== Polar metabolites (HILIC) in caecal contents of conventional, germ-free and colonized germ-free mice after acute restraint stress ==

Caecal contents from adult male C57BL/6J mice were analysed. The mice were conventional, germ-free, or germ-free animals colonized at weaning via bedding from conventional mice, and within each state were unstressed or subjected to 15 minutes of restraint. Stressed mice were culled either immediately or 45 minutes after release. Polar compounds such as sugars, sugar acids and organic acids were measured by untargeted HILIC LC-MS in negative ion mode.

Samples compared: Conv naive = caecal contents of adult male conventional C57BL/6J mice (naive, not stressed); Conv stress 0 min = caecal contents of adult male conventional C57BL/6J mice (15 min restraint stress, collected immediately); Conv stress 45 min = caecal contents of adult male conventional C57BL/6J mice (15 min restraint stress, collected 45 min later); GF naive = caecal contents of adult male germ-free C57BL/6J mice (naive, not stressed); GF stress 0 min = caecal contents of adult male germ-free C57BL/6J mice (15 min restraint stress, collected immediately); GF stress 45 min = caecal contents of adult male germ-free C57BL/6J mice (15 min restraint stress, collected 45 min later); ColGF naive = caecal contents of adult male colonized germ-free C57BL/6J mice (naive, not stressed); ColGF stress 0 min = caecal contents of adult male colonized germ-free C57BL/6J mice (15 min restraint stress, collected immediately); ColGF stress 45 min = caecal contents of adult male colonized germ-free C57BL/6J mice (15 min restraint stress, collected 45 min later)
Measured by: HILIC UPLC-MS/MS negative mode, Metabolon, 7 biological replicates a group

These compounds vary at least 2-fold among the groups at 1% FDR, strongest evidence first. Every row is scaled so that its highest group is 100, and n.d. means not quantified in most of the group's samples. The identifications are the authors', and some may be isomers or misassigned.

Molecule	Conv naive	Conv stress 0 min	Conv stress 45 min	GF naive	GF stress 0 min	GF stress 45 min	ColGF naive	ColGF stress 0 min	ColGF stress 45 min
Mannonic acid (tentative)	<1	<1	<1	87	100	98	<1	<1	<1
Galactonic acid	<1	<1	<1	89	100	97	<1	<1	<1
Gulonic acid (tentative)	<1	<1	<1	90	100	87	<1	<1	<1
Galactosylglycerol	<1	<1	<1	94	100	93	1	<1	<1
Gluconic acid	<1	<1	<1	94	100	97	<1	<1	<1
Allantoin	<1	<1	<1	96	100	94	<1	<1	<1
Fumaric acid	53	57	51	<1	<1	<1	48	100	99
Mannitol or Sorbitol	2	2	1	88	98	100	1	1	1
Sedoheptulose	88	100	46	2	2	1	69	57	50
Quinic acid	5	2	3	89	100	93	2	4	2
Glucose	100	42	34	2	2	2	93	37	43
Succinic acid	57	100	69	2	2	2	59	92	99
3-Methyl-2-oxobutanoic acid	70	82	95	2	3	2	53	100	81
Arabonic acid or Xylonic acid	4	4	2	98	100	92	4	3	3
Maleic acid	3	3	3	89	100	94	3	4	4
Arabitol or Xylitol	4	3	3	89	100	89	3	3	4
Glutaric acid	100	58	61	3	3	3	98	55	70
Ribose	73	71	100	4	4	4	64	92	74
Citraconic acid or Glutaconic acid	6	8	7	91	100	98	9	9	10
Mannose	92	100	46	4	4	3	83	50	41
Ribulose or Xylulose	100	54	39	7	6	6	89	56	42
2-Oxoglutaric acid	57	47	100	4	4	4	24	50	61
Pentonic acid (tentative)	4	2	<1	91	100	87	5	3	4
Glucuronic acid	13	11	9	86	100	95	12	10	9
3-Hydroxyisovaleric acid	96	100	79	11	14	16	90	98	91
S-Sulfocysteine	9	6	11	100	94	88	13	9	9
Ribonic acid	4	6	5	86	100	90	3	14	4
alpha-Ketoglutaramate (tentative)	75	61	100	10	9	9	44	83	75
Ribulonic acid or Xylulonic acid or Lyxonic acid (tentative)	14	9	6	93	100	93	15	10	10
Arabinose	88	37	25	9	10	9	100	44	28
Methylsuccinic acid	77	100	88	15	14	15	59	94	96
2-Hydroxyisovaleric acid	79	69	52	11	14	13	46	100	58
Mevalonic acid	44	45	29	14	14	11	58	100	42
3-Hydroxy-3-methylglutaric acid	78	73	51	16	16	17	100	87	73
Threonic acid	40	29	16	96	100	89	47	29	25
myo-Inositol	13	28	28	98	100	75	28	32	29
N-Formylanthranilic acid	92	82	78	23	24	24	90	90	100
Malonic acid	24	22	27	88	100	89	22	34	25
Salicylic acid	100	52	55	20	19	18	88	50	42
Glyceric acid	89	88	88	22	23	22	82	85	100
N-Acetylalanine	22	19	23	95	100	97	31	32	32
3,5-Dihydroxybenzoic acid	62	100	68	23	24	22	86	69	97
2-Hydroxybutyric acid or 2-Hydroxyisobutyric acid	97	92	73	22	25	24	89	68	100
N-Acetylaspartic acid	80	71	58	11	11	10	51	100	60
Methylmalonic acid	44	75	35	14	14	14	36	100	65
Ribitol	15	19	29	88	100	88	11	49	37
Pantoic acid	60	49	48	19	18	16	100	57	74
cis-Urocanic acid	84	51	70	20	18	20	77	68	100
Tricarballylic acid	70	82	57	20	23	23	72	100	80
2-Hydroxyadipic acid	69	76	44	30	37	38	92	100	97
2,4,6-Trihydroxybenzoic acid	68	93	41	44	44	34	100	98	69
Galacturonic acid	77	100	49	22	18	22	76	73	57
2,3-Dihydroxy-2-methylbutyric acid	59	27	21	22	21	17	53	65	100
3-Hydroxybutyric acid	89	87	49	30	33	46	100	46	67
Succinoyltaurine	24	36	49	69	100	76	26	26	70
N2,N6-Diacetyllysine	44	51	73	36	46	39	55	100	83
Orotic acid	56	45	42	85	100	90	50	55	32
2-Hydroxylignoceric acid (tentative)	33	49	47	38	39	34	41	100	46
2,3-Dihydroxybutyric acid	39	55	53	100	98	94	47	83	73
2-Hydroxyphenylacetic acid	68	59	53	87	100	88	64	47	64
2,4-Dihydroxybutyric acid	31	40	32	86	89	93	78	66	100
3-(4-Hydroxyphenyl)lactic acid	46	71	50	62	74	58	40	100	68

In germ-free contents, sugar acids (gluconic, galactonic, gulonic, arabonic and glucuronic acid) and sugar alcohols (mannitol or sorbitol, arabitol or xylitol) are high. They are near zero in conventional and colonized mice, apart from glucuronic acid, which falls to about a tenth. This fits the loss of microbial carbohydrate fermentation. Fumaric and succinic acid, intermediates that gut bacteria produce, show the reverse pattern.